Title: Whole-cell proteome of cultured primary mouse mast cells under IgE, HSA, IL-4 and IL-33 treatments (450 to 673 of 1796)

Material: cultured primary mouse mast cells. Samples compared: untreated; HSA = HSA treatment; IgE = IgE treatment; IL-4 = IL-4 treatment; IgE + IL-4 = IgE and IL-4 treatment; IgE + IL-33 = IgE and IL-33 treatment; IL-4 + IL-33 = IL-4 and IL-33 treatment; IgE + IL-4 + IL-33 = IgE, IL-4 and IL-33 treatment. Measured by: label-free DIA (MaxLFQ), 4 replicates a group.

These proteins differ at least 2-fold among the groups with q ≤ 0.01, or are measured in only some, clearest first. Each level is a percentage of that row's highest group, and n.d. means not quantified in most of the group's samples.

gene	accession	name	untreated	HSA	IgE	IL-4	IgE + IL-4	IgE + IL-33	IL-4 + IL-33	IgE + IL-4 + IL-33
Nynrin	Q5DTZ0	Protein NYNRIN	100	88	91	46	53	62	38	39
Myl4	P09541	Myosin light chain 4	92	89	100	69	81	52	36	31
Tmem233	A0A0A0MQE1	Transmembrane protein 233	n.d.	n.d.	n.d.	52	100	23	40	38
Gabarapl2	P60521	Gamma-aminobutyric acid receptor-associated protein-like 2	39	50	47	69	85	44	84	100
Clcn6	O35454	H(+)/Cl(-) exchange transporter 6	38	49	44	73	100	40	76	72
Pold1	P52431	DNA polymerase delta catalytic subunit	100	90	88	45	43	89	56	56
Tecr	Q9CY27	Very-long-chain enoyl-CoA reductase	44	53	47	41	33	46	66	100
Azi2	Q9QYP6	5-azacytidine-induced protein 2	59	55	53	100	96	44	78	72
Med6	Q921D4	Mediator of RNA polymerase II transcription subunit 6	100	83	85	58	30	85	61	57
Cd99l2	Q8BIF0	CD99 antigen-like protein 2	53	73	64	92	100	32	41	46
Tent2	Q91YI6	Poly(A) RNA polymerase GLD2	100	90	74	66	61	75	51	28
Rasa2	P58069	Ras GTPase-activating protein 2	52	46	45	63	100	39	56	64
Sdf4	Q61112	45 kDa calcium-binding protein	45	53	52	100	95	41	63	55
Ptpn2	Q06180	Tyrosine-protein phosphatase non-receptor type 2	40	43	43	83	65	39	84	100
Hdac6	Q9Z2V5	Protein deacetylase HDAC6	58	52	64	93	100	45	50	76
Hacd3	Q8K2C9	Very-long-chain (3R)-3-hydroxyacyl-CoA dehydratase 3	47	54	57	40	53	100	72	96
Pcdh1	Q8CFX3	Protocadherin 1	68	66	81	87	100	56	45	48
Pdia3	P27773	Protein disulfide-isomerase A3	39	47	48	86	100	51	82	81
Gla	P51569	Alpha-galactosidase A	48	61	58	32	37	88	66	100
Ctsd	P18242	Cathepsin D	35	37	36	38	39	69	74	100
Glyr1	Q922P9	Cytokine-like nuclear factor N-PAC	100	90	92	70	56	73	52	44
Hmgcs1	Q8JZK9	Hydroxymethylglutaryl-CoA synthase, cytoplasmic	56	60	53	45	41	61	94	100
Man1a1	P45700	Mannosyl-oligosaccharide 1,2-alpha-mannosidase IA	43	45	43	41	55	100	76	93
Sms	P97355	Spermine synthase	77	63	54	45	36	100	84	89
Slc44a2	Q8BY89	Choline transporter-like protein 2	95	99	100	37	85	64	39	49
Mt2	P02798	Metallothionein-2	24	28	29	33	42	33	69	100
Galc	P54818	Galactocerebrosidase	40	54	53	75	78	39	78	100
Rit1	P70426	GTP-binding protein Rit1	66	70	70	39	52	100	55	63
Rpl7l1	Q9D8M4	Large ribosomal subunit protein uL30-like 1	92	99	100	55	48	64	51	35
Acat2	Q8CAY6	Acetyl-CoA acetyltransferase, cytosolic	46	48	56	68	73	46	79	100
Exosc2	Q8VBV3	Exosome complex component RRP4	89	100	95	75	68	63	43	47
Tbc1d2	B1AVH7	TBC1 domain family member 2A	81	70	69	44	55	100	62	60
Llgl1	Q80Y17	Lethal(2) giant larvae protein homolog 1	96	89	100	40	64	85	60	58
Slc45a3	Q8K0H7	Solute carrier family 45 member 3	49	58	51	79	92	37	81	100
Susd3	Q9D176	Sushi domain-containing protein 3	22	45	36	94	100	n.d.	76	93
Cfl1	P18760	Cofilin-1	40	37	37	51	53	84	100	90
Talpid3	E9PV87	Protein TALPID3	81	90	100	56	75	54	37	27
Rnf130	Q8VEM1	E3 ubiquitin-protein ligase RNF130	51	52	47	75	100	39	85	78
Acsl4	Q9QUJ7	Long-chain-fatty-acid--CoA ligase 4	61	67	64	45	45	100	72	84
Sntb1	Q99L88	Beta-1-syntrophin	n.d.	n.d.	n.d.	46	n.d.	28	100	59
Kansl3	A2RSY1	KAT8 regulatory NSL complex subunit 3	100	92	99	58	43	95	44	33
Slc36a1	Q8K4D3	Proton-coupled amino acid transporter 1	38	48	50	57	100	36	43	44
Uhrf1	Q8VDF2	E3 ubiquitin-protein ligase UHRF1	100	89	58	46	39	72	67	41
Atp6ap1	Q9R1Q9	V-type proton ATPase subunit S1	43	50	51	62	81	55	87	100
Mettl2	Q8BMK1	tRNA N(3)-cytidine methyltransferase METTL2	69	67	74	79	100	n.d.	33	26
Smc3	Q9CW03	Structural maintenance of chromosomes protein 3	100	90	90	59	47	88	63	58
Capg	P24452	Macrophage-capping protein	56	55	55	45	48	100	79	85
Nherf1	P70441	Na(+)/H(+) exchange regulatory cofactor NHE-RF1	42	46	47	100	78	48	83	75
Cenpv	Q9CXS4	Centromere protein V	100	95	93	60	55	88	47	54
Glipr1	Q9CWG1	Glioma pathogenesis-related protein 1	40	50	50	50	54	65	84	100
Yipf5	Q9EQQ2	Protein YIPF5	34	40	45	62	49	60	86	100
Pip4k2a	O70172	Phosphatidylinositol 5-phosphate 4-kinase type-2 alpha	53	58	64	74	100	50	42	51
Trps1	Q925H1	Zinc finger transcription factor Trps1	80	86	81	94	n.d.	100	37	62
Atg5	Q99J83	Autophagy protein 5	36	37	40	45	59	54	95	100
Fkbp7	O54998	Peptidyl-prolyl cis-trans isomerase FKBP7	46	50	50	72	100	37	87	89
Wdr70	Q3TWF6	WD repeat-containing protein 70	100	98	91	81	87	61	59	43
Cbr1	P48758	Carbonyl reductase [NADPH] 1	47	47	46	49	48	100	72	79
Psrc1	Q9D0P7	Proline/serine-rich coiled-coil protein 1	95	98	100	59	55	39	38	24
Ino80d	Q66JY2	INO80 complex subunit D	94	99	100	66	69	66	45	33
Ska3	Q8C263	SKA complex subunit 3	100	92	88	43	59	50	50	19
Msh2	P43247	DNA mismatch repair protein Msh2	100	81	84	49	40	62	49	43
Cenpx	Q8C4X1	Centromere protein X	100	84	71	61	46	61	42	20
Hspa5	P20029	Endoplasmic reticulum chaperone BiP	45	46	52	78	92	56	100	95
Cirbp	P60824	Cold-inducible RNA-binding protein	26	36	45	70	100	72	97	79
Ntng2	Q8R4F1	Netrin-G2	42	44	40	77	86	58	100	96
Tor3a	Q9ER38	Torsin-3A	41	31	35	28	30	56	53	100
Ighe	A0A1Y7VJX7	Immunoglobulin heavy constant epsilon	n.d.	12	51	n.d.	100	56	n.d.	88
Lgals3bp	Q07797	Galectin-3-binding protein	30	29	29	59	46	31	100	91
Tk1	P04184	Thymidine kinase, cytosolic	87	100	79	40	48	64	54	47
Nap1l4	Q78ZA7	Nucleosome assembly protein 1-like 4	41	49	45	89	100	56	91	77
Tnip1	Q9WUU8	TNFAIP3-interacting protein 1	45	45	47	87	83	49	100	82
Erg	P81270	Transcriptional regulator ERG	92	85	74	66	46	100	66	32
Gda	Q9R111	Guanine deaminase	20	23	n.d.	77	57	n.d.	78	100
Ppia	P17742	Peptidyl-prolyl cis-trans isomerase A	36	37	42	67	67	68	100	98
Ddt	O35215	D-dopachrome decarboxylase	37	37	31	50	54	61	85	100
Crip1	P63254	Cysteine-rich protein 1	30	36	33	49	46	84	84	100
Apobec3	Q99J72	DNA dC->dU-editing enzyme APOBEC-3	42	43	52	53	67	70	100	93
Nup205	A0A0J9YUD5	Nucleoporin 205	100	85	88	42	33	86	68	88
Mthfd2	P18155	Bifunctional methylenetetrahydrofolate dehydrogenase/cyclohydrolase, mitochondrial	89	65	57	68	63	32	100	77
Q32M26	Q32M26	Uncharacterized protein C11orf87 homolog	35	39	34	64	41	23	87	100
Rnf114	Q9ET26	E3 ubiquitin-protein ligase RNF114	48	47	50	76	72	57	100	98
Hunk	O88866	Hormonally up-regulated neu tumor-associated kinase	72	48	74	96	100	45	41	43
Smim29	Q8R043	Small integral membrane protein 29	28	32	33	64	100	29	42	41
Mfge8	P21956	Lactadherin	57	75	61	58	100	26	38	49
Arhgef28	P97433	Rho guanine nucleotide exchange factor 28	59	62	67	100	92	43	64	57
Xpot	Q9CRT8	Exportin-T	100	86	79	54	30	82	73	83
Anln	Q8K298	Anillin	100	98	87	49	54	73	50	31
Zmynd11	Q8R5C8	Zinc finger MYND domain-containing protein 11	100	83	79	35	n.d.	62	35	31
Utp25	Q8BTT6	U3 small nucleolar RNA-associated protein 25 homolog	97	100	86	54	69	58	43	49
P4hb	P09103	Protein disulfide-isomerase	51	47	51	79	75	60	99	100
Tmem273	E9PVZ2	Transmembrane protein 273	50	48	37	68	65	48	100	94
Itgav	P43406	Integrin alpha-V	57	57	53	96	100	47	94	86
Dnajb2	Q9QYI5	DnaJ homolog subfamily B member 2	46	53	55	75	100	31	62	44
Itga4	Q00651	Integrin alpha-4	17	17	13	62	45	13	100	37
Cbll1	Q9JIY2	E3 ubiquitin-protein ligase Hakai	100	91	81	53	46	51	39	36
Pibf1	E9Q6K3	Progesterone immunomodulatory-binding factor 1	100	73	77	63	63	45	43	31
Zmat4	Q8BZ94	Zinc finger matrin-type protein 4	78	94	100	46	81	65	34	63
Alox5ap	P30355	Arachidonate 5-lipoxygenase-activating protein	52	61	58	27	29	100	50	67
Myo1c	Q9WTI7	Unconventional myosin-Ic	65	75	76	47	44	100	65	77
Fcer1g	P20491	High affinity immunoglobulin epsilon receptor subunit gamma	26	40	35	55	100	27	65	95
Nqo1	Q64669	NAD(P)H dehydrogenase [quinone] 1	40	50	43	39	26	100	67	73
Cip2a	Q8BWY9	Protein CIP2A	100	74	68	54	37	45	43	34
Hyou1	Q9JKR6	Hypoxia up-regulated protein 1	51	47	56	58	67	63	84	100
Arhgap12	Q8C0D4	Rho GTPase-activating protein 12	31	32	41	86	100	37	66	62
Lrrc59	Q922Q8	Leucine-rich repeat-containing protein 59	32	38	42	74	79	65	100	77
Il1rap	Q61730	Interleukin-1 receptor accessory protein	62	60	100	42	59	45	25	27
Chaf1b	Q9D0N7	Chromatin assembly factor 1 subunit B	100	84	73	34	35	51	45	44
H2ac21	Q64522	Histone H2A type 2-B	93	92	100	95	77	46	42	30
Ak1	Q9R0Y5	Adenylate kinase isoenzyme 1	37	30	n.d.	72	100	n.d.	53	47
Skap2	Q3UND0	Src kinase-associated phosphoprotein 2	50	49	44	57	58	93	100	98
Nle1	Q8VEJ4	Notchless protein homolog 1	84	89	97	88	100	50	44	46
Ublcp1	Q8BGR9	Ubiquitin-like domain-containing CTD phosphatase 1	85	95	100	74	86	69	39	41
Cd55	Q61475	Complement decay-accelerating factor, GPI-anchored	42	52	45	73	87	55	100	85
Rnmt	Q9D0L8	mRNA cap guanine-N(7) methyltransferase	94	100	98	87	100	67	50	50
Yipf1	Q91VU1	Protein YIPF1	n.d.	n.d.	n.d.	100	77	68	57	38
Mrpl44	Q9CY73	Large ribosomal subunit protein mL44	81	68	80	53	33	100	66	71
Ca13	Q9D6N1	Carbonic anhydrase 13	43	44	38	42	36	63	88	100
Kif11	Q6P9P6	Kinesin-like protein KIF11	100	80	82	50	50	55	45	29
Lamc1	P02468	Laminin subunit gamma-1	50	51	50	96	100	47	99	88
Antxr2	Q6DFX2	Anthrax toxin receptor 2	87	100	90	70	73	76	51	44
Adat3	Q6PAT0	Probable inactive tRNA-specific adenosine deaminase-like protein 3	100	93	88	56	50	53	39	25
Cep41	Q99NF3	Centrosomal protein of 41 kDa	76	83	100	38	n.d.	66	32	42
Stk17b	Q8BG48	Serine/threonine-protein kinase 17B	92	85	91	54	48	100	57	60
Necap2	Q9D1J1	Adaptin ear-binding coat-associated protein 2	48	56	61	82	100	48	74	78
Pip4k2b	Q80XI4	Phosphatidylinositol 5-phosphate 4-kinase type-2 beta	94	87	96	85	100	60	47	49
Eif1	P48024	Eukaryotic translation initiation factor 1	30	32	38	53	42	73	100	81
Txnip	Q8BG60	Thioredoxin-interacting protein	89	100	95	46	51	87	52	57
Mrpl2	Q9D773	Large ribosomal subunit protein uL2m	100	87	100	46	40	51	80	19
Rrm1	P07742	Ribonucleoside-diphosphate reductase large subunit	96	100	84	43	40	93	67	66
Tra2a	Q6PFR5	Transformer-2 protein homolog alpha	36	41	45	46	53	84	86	100
Arhgap15	Q811M1	Rho GTPase-activating protein 15	69	59	55	100	53	27	90	60
Usp42	B2RQC2	Ubiquitin carboxyl-terminal hydrolase 42	81	97	100	56	54	66	36	26
Spred2	Q924S7	Sprouty-related, EVH1 domain-containing protein 2	52	49	45	64	74	41	100	75
Hspa1l	P16627	Heat shock 70 kDa protein 1-like	50	46	55	67	93	60	100	97
Crnkl1	P63154	Crooked neck-like protein 1	100	81	86	49	43	80	52	56
Kat2b	Q9JHD1	Histone acetyltransferase KAT2B	100	87	90	70	41	69	46	37
Ttc14	Q9CSP9	Tetratricopeptide repeat protein 14	100	91	87	42	33	62	38	34
Trim14	Q8BVW3	Tripartite motif-containing protein 14	78	83	100	53	76	82	41	44
Mospd2	Q9CWP6	Motile sperm domain-containing protein 2	39	44	43	67	64	49	86	100
Gzme	P08884	Granzyme E	n.d.	n.d.	n.d.	n.d.	n.d.	100	37	25
Spns3	Q9D232	Protein spinster homolog 3	45	48	58	75	100	36	60	78
Serpinb6	Q60854	Serpin B6	54	60	52	38	37	100	57	77
Riok2	Q9CQS5	Serine/threonine-protein kinase RIO2	100	88	60	72	48	36	69	53
Lrp4	Q8VI56	Low-density lipoprotein receptor-related protein 4	n.d.	n.d.	33	91	100	n.d.	73	65
Erh	P84089	Enhancer of rudimentary homolog	37	40	55	61	75	68	100	81
Prc1	Q99K43	Protein regulator of cytokinesis 1	100	75	69	59	48	53	53	35
Znf536	Q8K083	Zinc finger protein 536	n.d.	n.d.	18	100	93	57	50	59
Q3U7U4	Q3U7U4	Transmembrane protein C1orf162 homolog	36	42	35	65	100	35	59	52
Dcaf5	Q80T85	DDB1- and CUL4-associated factor 5	51	63	54	100	99	49	54	56
Enpp5	Q9EQG7	Ectonucleotide pyrophosphatase/phosphodiesterase family member 5	45	45	45	94	100	31	59	63
Mtx2	O88441	Metaxin-2	100	78	68	51	49	40	36	44
Dimt1	Q9D0D4	Dimethyladenosine transferase	97	100	97	60	61	61	46	35
Parp3	Q3ULW8	Protein mono-ADP-ribosyltransferase PARP3	62	61	65	42	50	100	63	60
Rwdd4	Q9CPR1	RWD domain-containing protein 4	42	44	45	88	100	67	98	92
Armcx3	Q8BHS6	Armadillo repeat-containing X-linked protein 3	100	80	69	46	33	98	67	77
Rps12	P63323	Small ribosomal subunit protein eS12	38	39	43	69	53	54	100	74
Crlf2	Q8CII9	Cytokine receptor-like factor 2	55	53	48	85	86	61	100	78
Notch2	O35516	Neurogenic locus notch homolog protein 2	58	56	51	90	82	45	100	90
Taf6	Q62311	Transcription initiation factor TFIID subunit 6	100	80	78	61	40	79	66	51
Arhgef7	Q9ES28	Rho guanine nucleotide exchange factor 7	68	60	62	49	44	100	64	64
L1cam	P11627	Neural cell adhesion molecule L1	47	51	46	85	100	72	87	79
Cd59a	O55186	CD59A glycoprotein	73	75	78	70	100	43	36	38
Resf1	Q5DTW7	Retroelement silencing factor 1	100	94	77	65	41	50	50	33
Tpt1	P63028	Translationally-controlled tumor protein	38	49	48	78	86	69	100	88
C4b	P01029	Complement C4-B	44	54	44	79	92	40	70	100
Tarbp2	P97473	RISC-loading complex subunit TARBP2	53	49	46	57	48	75	100	97
Per1	O35973	Period circadian protein homolog 1	37	28	41	63	100	28	25	31
Eloc	P83940	Elongin-C	41	40	41	49	56	67	99	100
Slc35a2	Q9R0M8	UDP-galactose translocator	16	30	50	53	n.d.	46	58	100
Coro1a	O89053	Coronin-1A	52	53	51	41	37	100	65	81
Gtf2h4	O70422	General transcription factor IIH subunit 4	100	79	78	36	22	58	47	52
Serpinf1	P97298	Pigment epithelium-derived factor	46	62	100	42	76	38	24	38
Slc25a40	Q8BGP6	Mitochondrial glutathione transporter SLC25A40	41	53	40	100	90	48	23	23
Sdsl	Q8R238	Serine dehydratase-like	62	53	52	82	100	28	49	55
Me1	P06801	NADP-dependent malic enzyme	45	49	37	55	47	63	88	100
Vmac	Q8BP01	Vimentin-type intermediate filament-associated coiled-coil protein	57	76	80	78	100	60	46	40
Utp3	Q9JI13	Something about silencing protein 10	100	84	47	55	50	33	39	32
Senp7	Q8BUH8	Sentrin-specific protease 7	88	82	100	78	81	69	54	40
Bag2	Q91YN9	BAG family molecular chaperone regulator 2	33	30	34	70	67	30	100	55
Golga7	Q91W53	Golgin subfamily A member 7	48	45	44	64	69	54	100	99
Gimap5	Q8BWF2	GTPase IMAP family member 5	38	45	39	38	49	100	56	57
Sppl2b	Q3TD49	Signal peptide peptidase-like 2B	51	64	47	66	100	36	64	59
Erg28	Q9ERY9	Ergosterol biosynthetic protein 28 homolog	27	40	33	43	41	41	78	100
Vopp1	Q8R1C3	WW domain binding protein VOPP1	48	41	36	67	68	47	100	85
Svil	Q8K4L3	Supervillin	84	89	84	100	93	65	67	46
Sin3b	Q62141	Paired amphipathic helix protein Sin3b	100	70	69	71	58	53	52	39
Slc2a3	P32037	Solute carrier family 2, facilitated glucose transporter member 3	46	55	51	74	100	45	86	99
Znf512	Q69Z99	Zinc finger protein 512	88	92	100	74	69	86	50	45
Abl1	P00520	Tyrosine-protein kinase ABL1	60	65	67	94	100	48	58	55
Dcakd	Q8BHC4	Dephospho-CoA kinase domain-containing protein	99	87	90	42	38	100	72	85
Ampd3	O08739	AMP deaminase 3	67	80	100	71	97	64	49	62
Men1	O88559	Menin	100	82	77	56	46	74	43	42
Slc2a1	P17809	Solute carrier family 2, facilitated glucose transporter member 1	58	63	58	74	100	36	80	74
Smpd4	Q6ZPR5	Sphingomyelin phosphodiesterase 4	97	88	100	40	31	85	70	67
Emilin1	Q99K41	EMILIN-1	60	56	58	96	100	43	85	71
Smarca4	Q3TKT4	SWI/SNF-related matrix-associated actin-dependent regulator of chromatin subfamily A member 4	100	95	91	63	46	93	61	55
Bank1	Q80VH0	B-cell scaffold protein with ankyrin repeats	97	100	83	80	56	50	n.d.	26
Tnfrsf9	P20334	Tumor necrosis factor receptor superfamily member 9	n.d.	n.d.	n.d.	n.d.	n.d.	30	100	86
Orc2	Q60862	Origin recognition complex subunit 2	85	100	97	75	72	54	59	32
Acad8	Q9D7B6	Isobutyryl-CoA dehydrogenase, mitochondrial	95	89	100	17	33	84	40	45
Senp3	Q9EP97	Sentrin-specific protease 3	100	89	81	60	40	78	62	56
Tma16	Q9CR02	Translation machinery-associated protein 16	85	95	94	74	100	50	41	27
Tpm4	Q6IRU2	Tropomyosin alpha-4 chain	71	77	67	48	36	100	56	47
Nkpd1	Q0VF94	NTPase KAP family P-loop domain-containing protein 1	50	48	52	57	63	34	67	100
Pfdn1	Q9CWM4	Prefoldin subunit 1	39	41	49	64	61	77	100	86
Parp2	O88554	Poly [ADP-ribose] polymerase 2	100	80	72	57	48	65	55	40
Twsg1	Q9EP52	Twisted gastrulation protein homolog 1	42	41	50	88	100	47	97	88
Kif4	P33174	Chromosome-associated kinesin KIF4	100	83	83	54	52	50	47	34
Smc5	Q8CG46	Structural maintenance of chromosomes protein 5	92	100	93	81	n.d.	61	53	31
Tmed3	Q78IS1	Transmembrane emp24 domain-containing protein 3	52	48	50	44	39	54	74	100
Fosb	P13346	Protein FosB	33	33	52	100	90	26	33	63
Vdac2	Q60930	Non-selective voltage-gated ion channel VDAC2	51	50	65	34	42	100	66	86
Znf652	Q5DU09	Zinc finger protein 652	100	77	57	40	34	51	47	42
Guk1	Q64520	Guanylate kinase	44	41	42	54	73	67	98	100
Bag3	Q9JLV1	BAG family molecular chaperone regulator 3	49	50	42	78	76	50	100	88
Npc2	Q9Z0J0	NPC intracellular cholesterol transporter 2	50	50	57	93	100	48	86	88
Snx32	Q80ZJ7	Sorting nexin-32	100	82	78	74	61	46	48	42
Ufl1	Q8CCJ3	E3 UFM1-protein ligase 1	73	71	74	55	44	100	84	94
Skap1	Q3UUV5	Src kinase-associated phosphoprotein 1	45	45	61	51	57	100	71	76
Ldlrap1	Q8C142	Low density lipoprotein receptor adapter protein 1	94	100	83	82	92	46	54	50
Nmnat1	Q9EPA7	Nicotinamide/nicotinic acid mononucleotide adenylyltransferase 1	96	100	88	73	81	66	46	43
Enah	Q03173	Protein enabled homolog	59	62	65	87	100	48	67	65
Ldlr	P35951	Low-density lipoprotein receptor	67	63	56	88	90	47	94	100
Mdn1	A2ANY6	Midasin	100	85	73	60	32	65	61	43